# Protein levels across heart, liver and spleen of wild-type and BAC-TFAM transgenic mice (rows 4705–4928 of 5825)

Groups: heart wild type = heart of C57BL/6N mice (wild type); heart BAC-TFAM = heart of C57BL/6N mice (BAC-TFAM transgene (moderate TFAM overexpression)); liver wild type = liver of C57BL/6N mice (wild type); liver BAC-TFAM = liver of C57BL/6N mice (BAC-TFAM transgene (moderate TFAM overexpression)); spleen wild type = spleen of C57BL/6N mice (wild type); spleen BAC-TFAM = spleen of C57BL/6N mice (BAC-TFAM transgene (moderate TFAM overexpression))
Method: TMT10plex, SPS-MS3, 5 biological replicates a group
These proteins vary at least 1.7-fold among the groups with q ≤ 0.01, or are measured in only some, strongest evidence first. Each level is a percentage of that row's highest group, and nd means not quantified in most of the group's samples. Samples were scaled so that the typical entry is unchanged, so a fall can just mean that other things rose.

| Gene | Protein name | heart wild type | heart BAC-TFAM | liver wild type | liver BAC-TFAM | spleen wild type | spleen BAC-TFAM |
| --- | --- | --- | --- | --- | --- | --- | --- |
| Rheb | GTP-binding protein Rheb | 100 | 97 | 47 | 47 | 91 | 76 |
| Hnrnpul1 | Heterogeneous nuclear ribonucleoprotein U-like protein 1 | 64 | 68 | 45 | 45 | 89 | 100 |
| Pvalb | Parvalbumin alpha | 100 | 40 | 19 | 20 | 34 | 41 |
| Phkg2 | Phosphorylase b kinase gamma catalytic chain, liver/testis isoform | 29 | 29 | 75 | 100 | nd | nd |
| Gpd1l | Glycerol-3-phosphate dehydrogenase 1-like protein | 51 | 51 | 72 | 100 | 41 | 47 |
| Ddx42 | ATP-dependent RNA helicase DDX42 | 53 | 52 | 83 | 77 | 88 | 100 |
| Stx6 | Syntaxin-6 | 86 | 100 | 38 | 38 | 38 | 48 |
| Pdpk1 | 3-phosphoinositide-dependent protein kinase 1 | 43 | 47 | 49 | 50 | 96 | 100 |
| Rpl35 | Large ribosomal subunit protein uL29 | 97 | 99 | 100 | 76 | 48 | 46 |
| Exosc6 | Exosome complex component MTR3 | 39 | 30 | 90 | 91 | 96 | 100 |
| Ifitm3/Ifitm2 | Interferon-induced transmembrane protein 3 | nd | nd | 100 | 93 | 43 | 39 |
| Mrtfa | Myocardin-related transcription factor A | nd | nd | 41 | 39 | 99 | 100 |
| Znf281 | Zinc finger protein 281 | nd | nd | 99 | 100 | 46 | 45 |
| Pelp1 | Proline-, glutamic acid- and leucine-rich protein 1 | 49 | 50 | 61 | 68 | 100 | 93 |
| Adrm1 | Proteasomal ubiquitin receptor ADRM1 | 94 | 77 | 100 | 85 | 47 | 46 |
| Paics | Bifunctional phosphoribosylaminoimidazole carboxylase/phosphoribosylaminoimidazole succinocarboxamide synthetase | 100 | 100 | 56 | 58 | 52 | 45 |
| Fam76b | Protein FAM76B | 38 | 40 | nd | nd | 94 | 100 |
| Gtpbp1 | GTP-binding protein 1 | 43 | 44 | 100 | 92 | 32 | 32 |
| Rapgef1 | CRK SH3-binding GNRP | nd | nd | 41 | 41 | 99 | 100 |
| Bckdhb | 2-oxoisovalerate dehydrogenase subunit beta, mitochondrial | 100 | 93 | 27 | 36 | nd | nd |
| Pdrg1 | p53 and DNA damage-regulated protein 1 | nd | nd | 40 | 32 | 99 | 100 |
| Trim2 | Tripartite motif-containing protein 2 | nd | nd | 100 | 97 | 48 | 49 |
| Psmd6 | 26S proteasome non-ATPase regulatory subunit 6 | 93 | 100 | 76 | 76 | 33 | 40 |
| Sumo1 | Small ubiquitin-related modifier 1 | 46 | 46 | 100 | 99 | 73 | 70 |
| Copz2 | Coatomer subunit zeta-2 | 84 | 100 | 79 | 83 | 40 | 47 |
| Gpx4 | Phospholipid hydroperoxide glutathione peroxidase GPX4 | 100 | 99 | 57 | 57 | 46 | 49 |
| Phlda3 | Pleckstrin homology-like domain family A member 3 | 91 | 100 | nd | nd | 41 | 36 |
| Pabir1 | P2R1A-PPP2R2A-interacting phosphatase regulator 1 | nd | nd | 32 | 30 | 100 | 80 |
| Ganc | Neutral alpha-glucosidase C | nd | nd | 25 | 45 | 95 | 100 |
| Ralb | Ras-related protein Ral-B | 70 | 64 | 88 | 100 | 42 | 45 |
| Dnmbp | Dynamin-binding protein | 44 | 52 | 80 | 81 | 100 | 100 |
| Prpf4 | U4/U6 small nuclear ribonucleoprotein Prp4 | 52 | 53 | 65 | 69 | 93 | 100 |
| Actr1a | Alpha-centractin | 86 | 100 | 40 | 42 | 40 | 41 |
| Rbm3 | RNA-binding protein 3 | 100 | 100 | 55 | 51 | 48 | 41 |
| Ufsp2 | Ufm1-specific protease 2 | 27 | 40 | 100 | 91 | nd | nd |
| Gulp1 | PTB domain-containing engulfment adapter protein 1 | 45 | 42 | 23 | 23 | 100 | 91 |
| Fryl | FRY like transcription coactivator | nd | nd | 16 | 16 | 100 | 100 |
| Coq4 | Ubiquinone biosynthesis protein COQ4 homolog, mitochondrial | 88 | 100 | 46 | 39 | nd | nd |
| Hmbs | Porphobilinogen deaminase | 42 | 40 | 32 | 30 | 100 | 59 |
| Afg3l1 | Mitochondrial inner membrane m-AAA protease component AFG3L1 | 46 | 45 | 100 | 91 | nd | nd |
| Pycr3 | Pyrroline-5-carboxylate reductase 3 | 76 | 63 | 100 | 95 | 47 | 43 |
| Ccs | Copper chaperone for superoxide dismutase | 27 | 20 | 100 | 65 | 59 | 52 |
| Mospd2 | Motile sperm domain-containing protein 2 | nd | nd | 84 | 100 | 42 | 39 |
| Mxra8 | Matrix remodeling-associated protein 8 | 35 | 35 | nd | nd | 100 | 96 |
| Aldh3a1 | Aldehyde dehydrogenase, dimeric NADP-preferring | 40 | 39 | 27 | 51 | 90 | 100 |
| Mtfp1 | Mitochondrial fission process protein 1 | 84 | 100 | 37 | 37 | nd | nd |
| Q6PIU9 | Uncharacterized protein FLJ45252 homolog | 99 | 100 | 46 | 40 | 59 | 61 |
| Ptgr2 | Prostaglandin reductase 2 | 85 | 100 | 50 | 58 | 38 | 43 |
| Map2k3 | Dual specificity mitogen-activated protein kinase kinase 3 | 91 | 100 | 84 | 90 | 51 | 53 |
| Stom | Stomatin | 43 | 41 | 23 | 23 | 100 | 72 |
| Cpsf1 | Cleavage and polyadenylation specificity factor subunit 1 | nd | nd | 41 | 39 | 96 | 100 |
| Dbh | Dopamine beta-hydroxylase | 100 | 88 | nd | nd | 40 | 32 |
| Enoph1 | Enolase-phosphatase E1 | 86 | 100 | 28 | 46 | 86 | 74 |
| Rap1gds1 | Rap1 GTPase-GDP dissociation stimulator 1 | 36 | 54 | 70 | 79 | 90 | 100 |
| Atp11b | Phospholipid-transporting ATPase IF | 30 | 33 | nd | nd | 96 | 100 |
| Aprt | Adenine phosphoribosyltransferase | 36 | 36 | 60 | 62 | 100 | 95 |
| Gpatch2 | G patch domain-containing protein 2 | nd | nd | 100 | 95 | 41 | 38 |
| Twf1 | Twinfilin-1 | 31 | 44 | 99 | 100 | 49 | 60 |
| Cct6a | T-complex protein 1 subunit zeta | 100 | 99 | 60 | 64 | 57 | 52 |
| Dnajb11 | DnaJ homolog subfamily B member 11 | 42 | 61 | 96 | 100 | 61 | 68 |
| Wdr82 | WD repeat-containing protein 82 | nd | nd | 37 | 34 | 84 | 100 |
| Trmt1l | tRNA (guanine(27)-N(2))-dimethyltransferase | nd | nd | 47 | 47 | 99 | 100 |
| Xiap | E3 ubiquitin-protein ligase XIAP | 47 | 53 | 100 | 91 | 78 | 79 |
| Ag2 | Uncharacterized protein C11orf96 homolog | nd | nd | 34 | 33 | 100 | 92 |
| Zc3h7b | Zinc finger CCCH type containing 7B | 99 | 90 | 51 | 52 | 100 | 100 |
| Nat2 | Arylamine N-acetyltransferase 2 | nd | nd | 92 | 100 | 28 | 25 |
| Dock1 | Dedicator of cytokinesis protein 1 | 92 | 100 | 57 | 53 | 82 | 88 |
| Cfd | Complement factor D | 79 | 100 | 36 | 38 | 20 | 28 |
| Ppat | Amidophosphoribosyltransferase | 98 | 100 | 58 | 58 | 46 | 47 |
| Gdi2 | Rab GDP dissociation inhibitor beta | 51 | 44 | 47 | 51 | 99 | 100 |
| Cep41 | Centrosomal protein of 41 kDa | 69 | 60 | 40 | 38 | 97 | 100 |
| Psma7 | Proteasome subunit alpha type-7 | 72 | 79 | 100 | 99 | 51 | 52 |
| Mid1ip1 | Mid1-interacting protein 1 | 34 | 40 | 82 | 100 | nd | nd |
| Gabarap/Gabarapl1 | Gamma-aminobutyric acid receptor-associated protein | 36 | 41 | 95 | 100 | 33 | 37 |
| Aqr | RNA helicase aquarius | nd | nd | 29 | 40 | 100 | 91 |
| Tecpr1 | Tectonin beta-propeller repeat-containing protein 1 | 97 | 100 | nd | nd | 40 | 42 |
| Ccdc12 | Coiled-coil domain-containing protein 12 | 85 | 85 | 44 | 44 | 100 | 92 |
| Ighv1-77 | Immunoglobulin heavy variable 1-77 | 100 | 83 | 25 | 37 | 75 | 82 |
| Fcer1g | High affinity immunoglobulin epsilon receptor subunit gamma | nd | nd | 32 | 39 | 100 | 82 |
| Exoc8 | Exocyst complex component 8 | 100 | 84 | 48 | 47 | 69 | 72 |
| Lsm8 | U6 snRNA-associated Sm-like protein LSm8 | 43 | 47 | 93 | 100 | 66 | 64 |
| Ccdc50 | Coiled-coil domain-containing protein 50 | 53 | 53 | 53 | 56 | 94 | 100 |
| Ide | Insulin-degrading enzyme | 38 | 40 | 100 | 99 | 53 | 51 |
| Kank4 | KN motif and ankyrin repeat domain-containing protein 4 | 36 | 26 | nd | nd | 83 | 100 |
| Hbb-bs | Beta-globin | 67 | 91 | 27 | 46 | 87 | 100 |
| Pglyrp2 | N-acetylmuramoyl-L-alanine amidase | nd | nd | 100 | 94 | 54 | 44 |
| Atp5if1 | ATPase inhibitor, mitochondrial | 100 | 85 | 36 | 31 | 55 | 41 |
| Mb21d2 | Nucleotidyltransferase MB21D2 | 100 | 94 | 47 | 44 | nd | nd |
| Macf1 | Microtubule-actin cross-linking factor 1, isoforms 1/2/3/4 | 98 | 100 | 59 | 55 | 89 | 94 |
| Ocrl | Inositol polyphosphate 5-phosphatase OCRL | 47 | 52 | nd | nd | 100 | 98 |
| Poglut3 | Protein O-glucosyltransferase 3 | nd | nd | 45 | 42 | 100 | 82 |
| Sdf2 | Stromal cell-derived factor 2 | 43 | 41 | 100 | 87 | 49 | 52 |
| Stx8 | Syntaxin-8 | 31 | 50 | 93 | 99 | 92 | 100 |
| Ppp1r7 | Protein phosphatase 1 regulatory subunit 7 | 79 | 100 | 51 | 57 | 36 | 40 |
| Bmp2k | BMP-2-inducible protein kinase | nd | nd | 40 | 39 | 100 | 89 |
| Actr1b | Beta-centractin | 77 | 100 | 39 | 37 | 64 | 70 |
| Rps15a | Small ribosomal subunit protein uS8 | 36 | 31 | 55 | 46 | 100 | 77 |
| Csnk2b | Casein kinase II subunit beta | 96 | 100 | 47 | 48 | 65 | 62 |
| Apod | Apolipoprotein D | nd | nd | 27 | 26 | 82 | 100 |
| Psmd4 | 26S proteasome non-ATPase regulatory subunit 4 | 49 | 46 | 99 | 97 | 100 | 99 |
| Nmi | N-myc-interactor | 46 | 46 | 88 | 91 | 100 | 99 |
| Aimp1 | Aminoacyl tRNA synthase complex-interacting multifunctional protein 1 | 97 | 100 | 73 | 67 | 57 | 50 |
| Dtymk | Thymidylate kinase | 64 | 68 | 45 | 44 | 100 | 99 |
| Myh10 | Myosin-10 | 100 | 89 | 42 | 44 | 58 | 52 |
| Colec12 | Collectin-12 | 39 | 35 | nd | nd | 100 | 97 |
| Flot2 | Flotillin-2 | 100 | 100 | 45 | 47 | 44 | 42 |
| Nedd1 | Protein NEDD1 | 100 | 98 | 43 | 42 | 83 | 75 |
| Rab7a | Ras-related protein Rab-7a | 48 | 45 | 94 | 87 | 100 | 86 |
| Strip1 | Striatin-interacting protein 1 | 40 | 49 | 64 | 61 | 93 | 100 |
| Usp14 | Ubiquitin carboxyl-terminal hydrolase 14 | 87 | 100 | 50 | 56 | 38 | 40 |
| Pfdn6 | Prefoldin subunit 6 | 99 | 100 | 44 | 44 | 64 | 56 |
| Inpp1 | Inositol polyphosphate 1-phosphatase | 90 | 100 | 82 | 87 | 39 | 46 |
| Ccdc97 | Coiled-coil domain-containing protein 97 | 40 | 38 | 100 | 95 | 91 | 88 |
| Ptges3 | Prostaglandin E synthase 3 | 51 | 38 | 100 | 86 | 34 | 33 |
| Abce1 | ATP-binding cassette sub-family E member 1 | 45 | 50 | 93 | 100 | 49 | 44 |
| Rab32 | Ras-related protein Rab-32 | nd | nd | 27 | 40 | 100 | 98 |
| C5 | Complement C5 | 100 | 88 | 83 | 98 | 31 | 28 |
| Ubxn1 | UBX domain-containing protein 1 | 77 | 100 | 65 | 59 | 43 | 41 |
| Utp20 | Small subunit processome component 20 homolog | nd | nd | 49 | 43 | 88 | 100 |
| Cd55/Cd55b | Complement decay-accelerating factor, GPI-anchored | 38 | 37 | nd | nd | 87 | 100 |
| Rbbp7 | Histone-binding protein RBBP7 | 46 | 48 | 38 | 39 | 82 | 100 |
| Crtc2 | CREB-regulated transcription coactivator 2 | nd | nd | 42 | 39 | 100 | 95 |
| Reep3 | Receptor expression-enhancing protein 3 | nd | nd | 95 | 100 | 28 | 35 |
| FAM120A | Constitutive coactivator of PPAR-gamma-like protein 1 | 58 | 58 | 100 | 95 | 53 | 59 |
| Cog5 | Conserved oligomeric Golgi complex subunit 5 | 88 | 100 | 45 | 46 | 64 | 61 |
| Rogdi | Protein rogdi homolog | 99 | 92 | 44 | 42 | 100 | 100 |
| Naa16 | N-alpha-acetyltransferase 16, NatA auxiliary subunit | nd | nd | 43 | 48 | 97 | 100 |
| Map1a | Microtubule-associated protein 1A | 50 | 52 | nd | nd | 91 | 100 |
| Tmsb4x | Thymosin beta-4 | 87 | 100 | 20 | 28 | 35 | 31 |
| Nudt4 | Diphosphoinositol polyphosphate phosphohydrolase 2 | 89 | 98 | 98 | 100 | 46 | 43 |
| Hsp90b1 | Endoplasmin | 60 | 64 | 100 | 92 | 49 | 48 |
| Ppcs | Phosphopantothenate--cysteine ligase | 100 | 33 | 51 | 63 | 21 | 20 |
| Cdk2 | Cyclin-dependent kinase 2 | 43 | 56 | 56 | 52 | 100 | 92 |
| Alyref | THO complex subunit 4 | 89 | 87 | 42 | 40 | 100 | 83 |
| Snrpc | U1 small nuclear ribonucleoprotein C | 35 | 43 | 88 | 100 | 61 | 72 |
| Vamp8 | Vesicle-associated membrane protein 8 | 43 | 48 | 50 | 53 | 100 | 89 |
| Snrk | SNF-related serine/threonine-protein kinase | 99 | 100 | 61 | 54 | 51 | 54 |
| Rpa3 | Replication protein A 14 kDa subunit | nd | nd | 44 | 52 | 100 | 95 |
| Gtf2h2 | General transcription factor IIH subunit 2 | nd | nd | 42 | 41 | 81 | 100 |
| Fam76a | Protein FAM76A | nd | nd | 45 | 49 | 95 | 100 |
| Pum1 | Pumilio homolog 1 | 100 | 99 | 43 | 42 | 50 | 48 |
| Nudt9 | ADP-ribose pyrophosphatase, mitochondrial | 100 | 99 | 67 | 65 | 50 | 39 |
| Tmtc3 | Protein O-mannosyl-transferase TMTC3 | nd | nd | 79 | 100 | 28 | 29 |
| Eif2b4 | Translation initiation factor eIF2B subunit delta | 59 | 63 | 100 | 95 | 48 | 58 |
| Napg | Gamma-soluble NSF attachment protein | 100 | 98 | 50 | 48 | 58 | 53 |
| Phactr2 | Phosphatase and actin regulator | 60 | 52 | 23 | 25 | 100 | 88 |
| Myh9 | Myosin-9 | 56 | 53 | 48 | 47 | 100 | 90 |
| Ascc3 | Activating signal cointegrator 1 complex subunit 3 | nd | nd | 99 | 100 | 49 | 46 |
| Zfp292 | Zinc finger protein 292 | 66 | 100 | 40 | 37 | 26 | 29 |
| Phrf1 | PHD and RING finger domain-containing protein 1 | nd | nd | 45 | 44 | 100 | 96 |
| Naa10 | N-alpha-acetyltransferase 10 | 95 | 100 | 71 | 66 | 47 | 46 |
| Rps17 | Small ribosomal subunit protein eS17 | 42 | 36 | 100 | 72 | 32 | 31 |
| Hmox2 | Heme oxygenase 2 | 53 | 57 | 86 | 84 | 99 | 100 |
| Dmxl2 | DmX-like protein 2 | nd | nd | 100 | 56 | 20 | 19 |
| Nsd1 | Histone-lysine N-methyltransferase, H3 lysine-36 specific | nd | nd | 44 | 52 | 96 | 100 |
| H2bc12 | Histone H2B type 1-K | 45 | 43 | 20 | 20 | 100 | 68 |
| Atic | Bifunctional purine biosynthesis protein ATIC | 45 | 46 | 59 | 70 | 100 | 94 |
| Ywhah | 14-3-3 protein eta | 47 | 58 | 49 | 52 | 100 | 95 |
| Trim14 | Tripartite motif-containing protein 14 | nd | nd | 87 | 100 | 42 | 43 |
| Ess2 | Splicing factor ESS-2 homolog | nd | nd | 44 | 47 | 100 | 97 |
| S100a16 | Protein S100-A16 | 89 | 100 | 80 | 96 | 47 | 48 |
| Xpc | DNA repair protein complementing XP-C cells homolog | nd | nd | 92 | 100 | 41 | 46 |
| Ppp2cb | Serine/threonine-protein phosphatase 2A catalytic subunit beta isoform | 100 | 93 | 44 | 44 | 44 | 49 |
| Eprs1 | Bifunctional glutamate/proline--tRNA ligase | 88 | 89 | 95 | 100 | 53 | 53 |
| Rsu1 | Ras suppressor protein 1 | 72 | 100 | 29 | 31 | 58 | 63 |
| Stip1 | Stress-induced-phosphoprotein 1 | 98 | 100 | 84 | 77 | 54 | 55 |
| Isoc1 | Isochorismatase domain-containing protein 1 | 35 | 49 | 75 | 100 | 99 | 93 |
| Mthfs | 5-formyltetrahydrofolate cyclo-ligase | nd | nd | 97 | 100 | 41 | 40 |
| Nme6 | Nucleoside diphosphate kinase 6 | 40 | 45 | 100 | 95 | nd | nd |
| Casp9 | Caspase-9 | nd | nd | 100 | 99 | 49 | 53 |
| Mafg | Transcription factor MafG | 40 | 39 | 37 | 37 | 100 | 97 |
| Cog6 | Conserved oligomeric Golgi complex subunit 6 | 45 | 51 | 100 | 98 | 53 | 56 |
| Pdxdc1 | Pyridoxal-dependent decarboxylase domain-containing protein 1 | 61 | 64 | 100 | 89 | 55 | 56 |
| Guk1 | Guanylate kinase | 100 | 85 | 69 | 64 | 46 | 47 |
| Tbc1d9b | TBC1 domain family member 9B | 77 | 100 | 39 | 47 | 80 | 82 |
| Znf768 | Zinc finger protein 768 | 100 | 72 | 31 | 36 | nd | nd |
| Uchl3/Uchl4 | Ubiquitin carboxyl-terminal hydrolase isozyme L3 | 90 | 100 | 67 | 75 | 42 | 46 |
| Pced1b/Pced1a | PC-esterase domain-containing protein 1B | 96 | 100 | nd | nd | 41 | 47 |
| Ik | Protein Red | 45 | 45 | 68 | 69 | 100 | 94 |
| Rexo4 | RNA exonuclease 4 | nd | nd | 42 | 40 | 100 | 92 |
| Gga3 | ADP-ribosylation factor-binding protein GGA3 | 78 | 100 | 35 | 39 | 82 | 81 |
| Kars1 | Lysine--tRNA ligase | 48 | 50 | 100 | 92 | 50 | 49 |
| Cul4a | Cullin-4A | 48 | 54 | 98 | 100 | 52 | 54 |
| Ddi2 | Protein DDI1 homolog 2 | 53 | 61 | 100 | 95 | 44 | 43 |
| Tle5 | TLE family member 5 | 95 | 100 | 42 | 43 | 99 | 98 |
| Foxp4 | Forkhead box protein P4 | nd | nd | 34 | 32 | 98 | 100 |
| Sipa1l1 | Signal-induced proliferation-associated 1-like protein 1 | nd | nd | 44 | 41 | 100 | 100 |
| Aurkaip1 | Small ribosomal subunit protein mS38 | 100 | 94 | 84 | 68 | 41 | 37 |
| Vav2 | Guanine nucleotide exchange factor VAV2 | nd | nd | 38 | 47 | 99 | 100 |
| Rnf168 | E3 ubiquitin-protein ligase RNF168 | 100 | 93 | 41 | 38 | 57 | 42 |
| Dhx30 | ATP-dependent RNA helicase DHX30 | 96 | 100 | 67 | 64 | 55 | 58 |
| Tmem87a | Transmembrane protein 87A | 100 | 91 | 45 | 42 | 63 | 58 |
| Ift20 | Intraflagellar transport protein 20 homolog | 65 | 65 | 100 | 91 | 38 | 41 |
| Proser2 | Proline and serine-rich protein 2 | nd | nd | 100 | 91 | 39 | 40 |
| Ndrg1 | Protein NDRG1 | 96 | 100 | 40 | 42 | 80 | 71 |
| Tnpo2 | Transportin-2 | 87 | 100 | nd | nd | 30 | 41 |
| Parp3 | Protein mono-ADP-ribosyltransferase PARP3 | 53 | 50 | 60 | 60 | 96 | 100 |
| Ola1 | Obg-like ATPase 1 | 100 | 97 | 93 | 97 | 49 | 52 |
| Irf3 | Interferon regulatory factor 3 | 42 | 49 | 72 | 70 | 99 | 100 |
| Myl9 | Myosin regulatory light polypeptide 9 | 55 | 51 | 36 | 44 | 99 | 100 |
| Pcbp2 | Poly(rC) binding protein 2 | 91 | 100 | 76 | 71 | 56 | 46 |
| Wipf2 | WAS/WASL-interacting protein family member 2 | nd | nd | 100 | 87 | 46 | 47 |
| Fubp3 | Far upstream element (FUSE) binding protein 3 | 48 | 51 | 100 | 99 | 79 | 79 |
| Apex1 | DNA repair nuclease/redox regulator APEX1 | 44 | 46 | 68 | 74 | 92 | 100 |
| Hacd3 | Very-long-chain (3R)-3-hydroxyacyl-CoA dehydratase 3 | nd | nd | 79 | 100 | 30 | 30 |
| Snrnp40 | U5 small nuclear ribonucleoprotein 40 kDa protein | 46 | 43 | 61 | 63 | 98 | 100 |
| Cxcl12 | Stromal cell-derived factor 1 | 65 | 61 | 46 | 50 | 100 | 91 |
| Ahcyl1 | S-adenosylhomocysteine hydrolase-like protein 1 | 50 | 54 | 96 | 100 | 82 | 86 |
| Ampd3 | AMP deaminase 3 | 100 | 97 | nd | nd | 49 | 45 |
| Acbd6 | Acyl-CoA-binding domain-containing protein 6 | 71 | 78 | 100 | 91 | 44 | 46 |
| Rab3gap1 | Rab3 GTPase-activating protein catalytic subunit | 64 | 68 | 53 | 55 | 100 | 91 |
| Vps25 | Vacuolar protein-sorting-associated protein 25 | 100 | 100 | 67 | 72 | 28 | 30 |
| Fetub | Fetuin-B | 100 | 83 | 63 | 71 | 50 | 44 |
| Mrpl41 | Large ribosomal subunit protein mL41 | 98 | 100 | 53 | 51 | 70 | 65 |
| Mapre1 | Microtubule-associated protein RP/EB family member 1 | 59 | 62 | 58 | 54 | 100 | 97 |
| Glod4 | Glyoxalase domain-containing protein 4 | 100 | 100 | 52 | 57 | 52 | 54 |
| Nrbp1 | Nuclear receptor-binding protein | 38 | 49 | 49 | 61 | 100 | 95 |
| Cbx1 | Chromobox protein homolog 1 | 100 | 99 | 43 | 50 | 99 | 97 |
| Mief1 | Mitochondrial dynamics protein MID51 | 100 | 95 | 43 | 40 | nd | nd |
| Pgm3 | Phosphoacetylglucosamine mutase | 50 | 40 | 100 | 99 | 47 | 48 |
| Nfia | Nuclear factor 1 A-type | 100 | 87 | 67 | 68 | 38 | 35 |
| Rpl22 | Large ribosomal subunit protein eL22 | 29 | 25 | 87 | 73 | 100 | 79 |
| Pfn1 | Profilin-1 | 100 | 92 | 46 | 42 | 92 | 91 |
| Hbb-b1 | Hemoglobin subunit beta-1 | 74 | 100 | 26 | 39 | 74 | 67 |